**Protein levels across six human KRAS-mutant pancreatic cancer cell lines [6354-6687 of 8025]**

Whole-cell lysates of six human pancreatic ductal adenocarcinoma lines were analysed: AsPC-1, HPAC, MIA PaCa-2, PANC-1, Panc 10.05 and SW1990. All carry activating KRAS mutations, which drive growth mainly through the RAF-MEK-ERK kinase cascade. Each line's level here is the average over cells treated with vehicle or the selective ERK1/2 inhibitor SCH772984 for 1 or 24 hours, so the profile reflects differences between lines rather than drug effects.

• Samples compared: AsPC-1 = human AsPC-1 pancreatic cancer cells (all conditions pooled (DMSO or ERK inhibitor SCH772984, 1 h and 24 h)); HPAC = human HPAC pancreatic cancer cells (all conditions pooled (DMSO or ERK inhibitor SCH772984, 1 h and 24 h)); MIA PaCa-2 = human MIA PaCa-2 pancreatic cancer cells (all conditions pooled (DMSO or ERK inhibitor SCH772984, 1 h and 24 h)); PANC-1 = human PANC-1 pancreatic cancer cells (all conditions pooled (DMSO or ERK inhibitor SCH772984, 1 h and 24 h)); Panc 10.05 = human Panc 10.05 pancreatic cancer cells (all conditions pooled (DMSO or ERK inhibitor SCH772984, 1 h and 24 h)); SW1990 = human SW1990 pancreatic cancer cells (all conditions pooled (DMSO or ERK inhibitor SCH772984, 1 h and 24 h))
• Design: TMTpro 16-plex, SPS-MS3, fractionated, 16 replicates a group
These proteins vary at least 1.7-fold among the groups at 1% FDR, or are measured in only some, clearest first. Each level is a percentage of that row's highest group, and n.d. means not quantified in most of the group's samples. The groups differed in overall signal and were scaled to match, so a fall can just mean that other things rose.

Gene,Accession,AsPC-1,HPAC,MIA PaCa-2,PANC-1,Panc 10.05,SW1990
NCF2,P19878,n.d.,n.d.,n.d.,n.d.,21,100
PSMD14,O00487,94,62,35,63,81,100
PCYOX1,Q9UHG3,92,100,35,35,57,100
NSFL1C,Q9UNZ2,35,58,59,100,67,44
CYC1,P08574,73,86,35,99,100,76
APRT,P07741,35,68,49,72,100,58
ST3GAL4,Q11206,n.d.,33,n.d.,31,n.d.,100
PDE6D,O43924,88,93,100,46,35,72
SMG7,Q92540,35,100,35,68,76,35
C1orf52,Q8N6N3,52,92,54,100,n.d.,35
CCDC97,Q96F63,100,92,82,35,35,58
HDGF,P51858,100,93,35,41,82,47
THOC5,Q13769,93,48,87,100,45,35
TAOK1,Q7L7X3,39,35,100,79,82,94
ESD,P10768,100,90,54,72,45,35
CANX,P27824,38,46,37,49,35,100
MBNL1,Q9NR56,35,73,37,36,67,100
DNAJC25,Q9H1X3,62,100,n.d.,40,58,35
PSMD7,P51665,35,78,90,73,100,95
BOP1,Q14137,58,35,63,38,49,100
FH,P07954,46,35,67,100,62,82
TBL1XR1,Q9BZK7,100,49,49,35,87,97
REXO2,Q9Y3B8,68,87,35,100,87,77
CUL4B,Q13620,80,35,58,63,100,61
RBM15,Q96T37,35,50,62,100,67,56
ALDH18A1,P54886,78,100,79,91,81,35
SRPK2,P78362,35,95,92,89,54,100
BOLA3,Q53S33,35,50,100,89,71,53
PDHA1,P08559,54,35,37,44,59,100
EIF2B3,Q9NR50,35,69,63,100,38,59
FAM114A2,Q9NRY5,80,35,52,100,67,45
RAB18,Q9NP72,100,59,42,42,35,95
GGCX,P38435,35,90,76,65,58,100
MARK2,Q7KZI7,58,47,38,45,100,35
TBRG4,Q969Z0,100,44,73,55,48,35
SRSF9,Q13242,51,85,63,35,100,43
GATAD2A,Q86YP4,38,37,88,35,71,100
CLP1,Q92989,55,35,96,83,73,100
TRMT1L,Q7Z2T5,100,35,78,50,73,40
TRAF2,Q12933,100,76,48,52,92,35
CALU,O43852,56,38,35,45,60,100
SLC25A11,Q02978,100,80,35,47,78,63
AKIRIN2/AKIRIN1,Q53H80,n.d.,n.d.,80,100,n.d.,22
DDX27,Q96GQ7,80,37,67,35,100,84
PRPSAP2,O60256,35,48,100,91,63,45
CRNKL1,Q9BZJ0,55,35,100,55,85,38
DSTN,P60981,35,70,40,64,70,100
RETREG3,Q86VR2,57,100,46,38,95,35
TMED8,Q6PL24,35,67,66,59,100,71
CEPT1,Q9Y6K0,85,61,35,39,100,60
APOL2,Q9BQE5,37,56,32,48,31,100
GATM,P50440,n.d.,32,n.d.,34,100,n.d.
NCAPH,Q15003,35,46,65,100,57,80
SLC7A6,Q92536,n.d.,38,n.d.,33,100,n.d.
NUMA1,Q14980,69,92,35,54,54,100
TERF2IP,Q9NYB0,100,94,87,51,35,69
XRCC4,Q13426,80,100,42,35,45,49
ANKS1A,Q92625,35,75,40,59,100,50
STUB1,Q9UNE7,97,38,35,100,53,63
TJAP1,Q5JTD0,55,38,100,74,35,45
COA7,Q96BR5,92,100,55,70,95,35
COPS3,Q9UNS2,100,93,65,87,35,94
PUS7,Q96PZ0,76,51,100,35,55,44
RPTOR,Q8N122,35,68,100,47,66,72
POLR1F,Q3B726,100,35,82,42,36,39
PYM1,Q9BRP8,43,57,35,100,39,87
ZWINT,O95229,26,47,78,100,32,33
TMEM248,Q9NWD8,60,43,n.d.,33,100,64
MRPL54,Q6P161,98,86,100,42,35,37
H3C1/H3C15/H3-4,P68431,36,59,50,28,100,29
SLU7,O95391,44,36,48,53,100,59
SVIL,O95425,71,95,48,100,36,46
MUL1,Q969V5,57,90,78,100,n.d.,36
C2orf49,Q9BVC5,52,42,100,75,36,74
MAPKAPK2,P49137,59,36,100,63,84,71
HSP90B1,P14625,84,59,36,40,69,100
EEF1AKMT4/EEF1AKMT4-ECE2,P0DPD7,20,n.d.,100,36,n.d.,n.d.
FXR2,P51116,39,36,100,88,60,53
BLM,P54132,36,68,52,53,100,60
BAZ1B,Q9UIG0,100,68,65,92,51,36
TNFRSF6B,O95407,100,n.d.,15,n.d.,n.d.,52
SGF29,Q96ES7,36,100,60,76,46,90
ATP6V1C1,P21283,71,96,36,66,100,61
OSBPL8,Q9BZF1,39,71,51,100,74,36
LLGL1,Q15334,36,100,52,37,87,60
ZNF346,Q9UL40,73,36,100,59,38,83
EMC2,Q15006,100,52,57,36,48,38
MFN1,Q8IWA4,82,36,53,100,36,92
MINPP1,Q9UNW1,92,71,85,100,44,36
ELOC,Q15369,44,41,36,70,41,100
VCPIP1,Q96JH7,41,86,36,41,100,74
ZC3H4,Q9UPT8,43,65,100,44,36,83
WDR6,Q9NNW5,47,41,100,36,43,48
SRPRA,P08240,87,52,36,69,80,100
RPIA,P49247,59,58,61,36,100,50
BCL9L,Q86UU0,100,83,36,96,88,62
DPP9,Q86TI2,100,37,52,36,45,62
WNK2,Q9Y3S1,n.d.,74,45,36,96,100
RHEB,Q15382,63,53,52,75,100,36
SDF2L1,Q9HCN8,81,100,36,78,63,58
XPNPEP1,Q9NQW7,100,70,50,82,49,36
DUSP12,Q9UNI6,62,54,36,48,100,41
ARHGEF26,Q96DR7,n.d.,n.d.,100,n.d.,n.d.,21
SNX1,Q13596,60,100,55,36,68,36
SDCBP2,Q9H190,69,100,n.d.,n.d.,n.d.,17
PDS5A,Q29RF7,47,43,66,61,100,36
UBE2F,Q969M7,39,77,36,36,59,100
RPS3,P23396,36,52,47,43,61,100
IFT57,Q9NWB7,35,n.d.,100,n.d.,n.d.,43
PHF6,Q8IWS0,71,36,81,100,56,56
DPH3,Q96FX2,92,36,50,54,62,100
SOD2,P04179,36,60,43,68,38,100
MRPS10,P82664,79,100,46,36,58,37
MPHOSPH10,O00566,53,39,100,60,36,79
RFFL,Q8WZ73,n.d.,n.d.,n.d.,n.d.,100,26
FLAD1,Q8NFF5,95,57,58,100,72,36
RPL9,P32969,100,98,36,64,89,99
PELO,Q9BRX2,48,100,62,76,40,36
GOLGA2,Q08379,36,100,56,65,92,55
DBR1,Q9UK59,53,63,43,100,74,36
PPP1R18,Q6NYC8,55,36,48,40,42,100
RSAD1,Q9HA92,32,n.d.,100,n.d.,57,n.d.
PAPOLG,Q9BWT3,36,100,59,60,36,84
TOX4,O94842,75,43,100,36,87,68
ATP5MG,O75964,100,53,89,36,78,44
RAB5C,P51148,83,100,39,36,62,53
NELFB,Q8WX92,56,60,39,36,100,46
PDS5B,Q9NTI5,53,100,39,45,36,74
PPIL3,Q9H2H8,97,51,100,39,73,36
ICA1,Q05084,n.d.,100,n.d.,n.d.,33,n.d.
PRKAG2,Q9UGJ0,36,50,43,52,100,39
EEA1,Q15075,43,36,80,44,100,75
SUZ12,Q15022,100,58,83,66,41,36
NR3C1,P04150,45,36,100,36,57,60
MNAT1,P51948,39,64,46,36,43,100
YWHAB,P31946,100,57,57,56,60,36
TSC22D3,Q99576,n.d.,18,n.d.,n.d.,n.d.,100
CENATAC,Q86UT8,36,n.d.,61,100,n.d.,81
ETFB,P38117,100,41,60,36,91,59
RANGRF,Q9HD47,n.d.,n.d.,51,100,n.d.,24
RNF7,Q9UBF6,91,62,36,84,100,58
CLIC3,O95833,12,25,n.d.,17,33,100
CCDC86,Q9H6F5,60,36,100,89,51,46
PARK7,Q99497,46,100,43,57,36,94
TARS2,Q9BW92,72,67,100,36,90,38
MYCBP,Q99417,100,66,36,36,88,72
CCZ1/CCZ1B,P86791,81,36,65,100,36,45
HNRNPC,P07910,36,49,41,68,95,100
WASHC4,Q2M389,100,40,36,53,53,66
TAMM41,Q96BW9,36,40,100,56,45,58
UBTF,P17480,51,91,63,100,36,68
TRIP10,Q15642,72,58,38,36,65,100
ZC3HC1,Q86WB0,88,36,87,85,100,46
ATP5F1A,P25705,76,52,100,36,41,43
POLR2A,P24928,36,40,100,60,43,42
USP14,P54578,42,36,58,45,100,63
MRPS31,Q92665,63,82,36,100,69,99
UTP6,Q9NYH9,36,100,63,66,40,38
PTPN23,Q9H3S7,100,88,53,53,36,88
DCTN3,O75935,36,49,100,41,85,43
MSH2,P43246,36,66,94,100,60,67
KIF4A,O95239,77,41,82,100,67,35
DPM3,Q9P2X0,70,85,45,50,36,100
TCP1,P17987,62,82,61,100,43,36
ENSA,O43768,72,36,100,68,76,47
RAE1,P78406,59,47,46,36,100,88
GADD45GIP1,Q8TAE8,100,55,49,36,53,78
LIG4,P49917,36,58,100,46,62,94
PRR11,Q96HE9,n.d.,67,41,28,61,100
NDUFB1,O75438,61,92,79,36,54,100
PGD,P52209,100,95,91,70,36,83
CWF19L1,Q69YN2,100,85,97,91,70,36
ALG1,Q9BT22,100,79,49,99,36,64
RAB1B,Q9H0U4,89,66,48,100,36,51
FNBP4,Q8N3X1,55,45,100,81,36,87
GID8,Q9NWU2,43,95,45,51,100,36
SLC25A36,Q96CQ1,36,n.d.,61,68,100,75
TAF8,Q7Z7C8,37,47,44,86,95,100
CCT7,Q99832,38,48,55,100,71,37
TSG101,Q99816,100,66,37,70,79,53
CTSZ,Q9UBR2,40,47,45,37,60,100
HDAC1,Q13547,100,95,73,54,37,39
RNF17,Q9BXT8,n.d.,96,37,60,100,n.d.
MGMT,P16455,40,64,74,92,100,37
UBE3D,Q7Z6J8,100,n.d.,58,82,n.d.,37
RBBP6,Q7Z6E9,45,37,66,100,46,40
SUCLG1,P53597,52,46,47,61,37,100
EPS15,P42566,37,97,100,53,90,52
PTPN9,P43378,94,37,44,65,44,100
PEF1,Q9UBV8,100,79,44,68,77,37
TRIP11,Q15643,72,47,64,63,37,100
AFDN,P55196,72,59,45,79,100,37
PPP1R9A,Q9ULJ8,n.d.,37,n.d.,n.d.,79,100
ADAM10,O14672,75,96,55,55,100,37
NUFIP2,Q7Z417,43,48,56,37,54,100
MRPL50,Q8N5N7,100,48,53,44,37,42
DHX58,Q96C10,33,26,n.d.,n.d.,100,71
ILF2,Q12905,37,58,76,37,100,62
ANKLE2,Q86XL3,41,56,100,74,72,37
SOS1,Q07889,37,51,77,79,100,42
INTS7,Q9NVH2,58,37,88,100,52,37
EMC1,Q8N766,84,100,54,84,54,37
SEC23IP,Q9Y6Y8,66,37,57,100,88,78
SSRP1,Q08945,37,63,53,55,100,95
FRYL,O94915,46,80,48,68,100,37
HNRNPR,O43390,83,71,54,62,37,100
TMPPE,Q6ZT21,36,76,n.d.,n.d.,n.d.,100
SHMT2,P34897,93,75,66,37,85,100
JMJD4,Q9H9V9,n.d.,n.d.,100,35,n.d.,58
MCM2,P49736,37,53,54,41,100,47
RAB5B,P61020,100,79,47,37,95,47
LIMS1,P48059,94,83,37,100,96,92
MED8,Q96G25,85,100,50,77,37,81
CTNNBL1,Q8WYA6,96,37,100,46,99,93
RPL7,P18124,82,100,37,80,65,40
PPP1R8,Q12972,83,80,64,100,45,37
LENG1,Q96BZ8,37,63,94,100,n.d.,47
SLC25A6,P12236,57,37,100,56,78,52
KIF11,P52732,26,83,81,100,75,73
DDI2,Q5TDH0,69,100,80,55,63,37
PSMB5,P28074,75,73,100,45,39,37
CD46,P15529,100,68,54,64,63,37
UFD1,Q92890,65,100,86,100,83,37
TFIP11,Q9UBB9,39,37,45,100,41,47
GPATCH8,Q9UKJ3,37,48,100,43,63,85
RAD23A,P54725,48,87,57,100,77,37
ACTR10,Q9NZ32,48,62,37,100,57,45
FAF1,Q9UNN5,100,60,37,78,70,40
IRF3,Q14653,52,100,76,43,37,63
STARD7,Q9NQZ5,87,37,68,100,85,83
ASAP1,Q9ULH1,37,66,68,53,55,100
NUDT1,P36639,90,52,70,80,100,37
NDUFS1,P28331,100,72,46,83,37,75
TMEM185B/TMEM185A,Q9H7F4,100,90,37,n.d.,98,62
TRAPPC12,Q8WVT3,74,42,83,75,100,37
RBIS,Q8N0T1,100,41,33,70,54,49
WDR33,Q9C0J8,44,50,100,44,50,37
RBM26,Q5T8P6,42,53,66,37,52,100
RANGAP1,P46060,52,37,66,44,51,100
PCDHGB5/PCDHGB1/PCDHGB2,Q9Y5G0,n.d.,n.d.,18,38,100,54
TRABD,Q9H4I3,85,100,92,56,n.d.,37
ISY1,Q9ULR0,37,69,74,71,100,52
LAMTOR1,Q6IAA8,64,52,37,63,52,100
FAM136A,Q96C01,54,37,100,65,59,79
EARS2,Q5JPH6,81,91,37,100,82,42
IRF2BP1,Q8IU81,47,100,90,94,37,70
PRRC1,Q96M27,75,81,37,59,73,100
CXCL5,P42830,n.d.,21,n.d.,n.d.,n.d.,100
NPTN,Q9Y639,100,51,37,42,61,41
NAP1L4,Q99733,69,37,46,100,54,45
UTP25,Q68CQ4,37,46,52,100,43,49
SF3B4,Q15427,100,91,53,47,37,52
LUC7L3,O95232,53,67,100,51,37,55
CSE1L,P55060,37,42,53,43,72,100
TCAF1,Q9Y4C2,57,100,57,37,62,50
LYPLA1,O75608,68,100,42,37,90,43
SAMM50,Q9Y512,100,87,48,40,70,37
MRI1,Q9BV20,81,37,86,100,67,47
VLDLR,P98155,62,69,31,n.d.,38,100
POLD2,P49005,48,45,63,37,63,100
PSMC6,P62333,53,100,37,51,67,84
MRPL28,Q13084,100,92,56,70,37,82
ARID2,Q68CP9,43,37,51,62,100,83
GNL2,Q13823,48,92,100,54,37,69
WDR46,O15213,43,44,100,72,37,59
TRIP4,Q15650,89,73,48,99,37,100
ADPGK,Q9BRR6,82,37,39,100,58,50
TRAPPC4,Q9Y296,88,100,87,92,85,37
WARS2,Q9UGM6,49,77,66,100,37,48
PGAM1,P18669,37,69,77,100,90,66
MIF,P14174,54,100,47,60,66,37
VTI1A,Q96AJ9,69,55,37,73,83,100
CTSV,O60911,49,n.d.,n.d.,29,78,100
XPO7,Q9UIA9,56,82,100,38,78,75
RPS12,P25398,100,66,56,43,38,65
GSS,P48637,100,51,62,38,49,78
REEP5,Q00765,38,74,44,67,100,60
CENPB,P07199,81,100,69,71,38,65
COX20,Q5RI15,85,73,51,100,95,38
CTSA,P10619,100,67,79,57,94,38
SLC3A2,P08195,61,44,36,67,40,100
EIF2B5,Q13144,56,47,87,100,65,38
NUP160,Q12769,68,52,61,61,100,38
BOD1L1,Q8NFC6,97,81,84,38,100,65
ANAPC10,Q9UM13,38,57,97,49,100,40
USP7,Q93009,100,39,50,59,45,38
SLC35G2,Q8TBE7,n.d.,n.d.,100,n.d.,n.d.,21
PPIE,Q9UNP9,84,58,83,100,38,91
MRFAP1,Q9Y605,38,100,88,84,38,45
SMARCAD1,Q9H4L7,38,100,45,54,65,52
SMG9,Q9H0W8,51,38,70,100,80,42
NUP54,Q7Z3B4,85,94,82,38,100,89
FAHD2A/FAHD2B,Q96GK7,38,100,93,38,68,48
ACAT1,P24752,38,47,98,61,100,77
BRD4,O60885,43,38,76,38,64,100
TRIM65,Q6PJ69,100,65,43,38,59,90
UBL4A,P11441,100,38,41,44,100,69
PYCR3,Q53H96,56,38,100,44,59,42
ARHGEF1,Q92888,44,65,38,49,41,100
RFXANK,O14593,n.d.,n.d.,78,38,100,57
MCUR1,Q96AQ8,56,38,100,69,82,48
NME2,P22392,40,38,100,77,44,56
NFYB,P25208,38,67,43,100,77,41
MGLL,Q99685,76,38,n.d.,n.d.,76,100
HELB,Q8NG08,n.d.,64,51,100,75,35
WDR12,Q9GZL7,100,77,41,38,38,46
ARFGAP1,Q8N6T3,79,44,38,76,61,100
BHLHE41,Q9C0J9,n.d.,100,27,n.d.,n.d.,n.d.
ATAD3B,Q5T9A4,97,100,90,81,38,64
DNAJC13,O75165,60,56,100,58,68,38
RPL32,P62910,63,43,86,53,38,100
NDUFV2,P19404,94,87,45,38,46,100
PRDM10,Q9NQV6,n.d.,100,n.d.,86,n.d.,18
PRKACA,P17612,38,65,86,100,72,84
INTS5,Q6P9B9,100,47,81,44,59,38
PLA2G12A,Q9BZM1,23,n.d.,n.d.,n.d.,n.d.,100
ELFN2,Q5R3F8,100,24,n.d.,n.d.,n.d.,n.d.
DFFA,O00273,46,100,81,53,38,65
TUT7,Q5VYS8,79,76,44,38,65,100
SRBD1,Q8N5C6,95,50,38,44,100,41
ALYREF,Q86V81,52,38,68,51,56,100
YWHAQ,P27348,38,69,100,74,88,50
SNU13,P55769,38,64,57,53,99,100
TOP1,P11387,85,38,93,39,100,87
ALDOA,P04075,49,38,100,57,73,75
ABI2,Q9NYB9,99,38,76,100,68,64
VPS37A,Q8NEZ2,84,38,68,86,100,49
RBM25,P49756,56,54,100,81,38,71
CCDC137,Q6PK04,69,38,100,84,57,91
PATL1,Q86TB9,100,40,75,38,90,73
BAZ2A,Q9UIF9,94,43,47,51,100,38
CCDC93,Q567U6,51,38,81,90,50,100
SMU1,Q2TAY7,52,100,76,54,100,38
AUP1,Q9Y679,100,52,52,73,38,45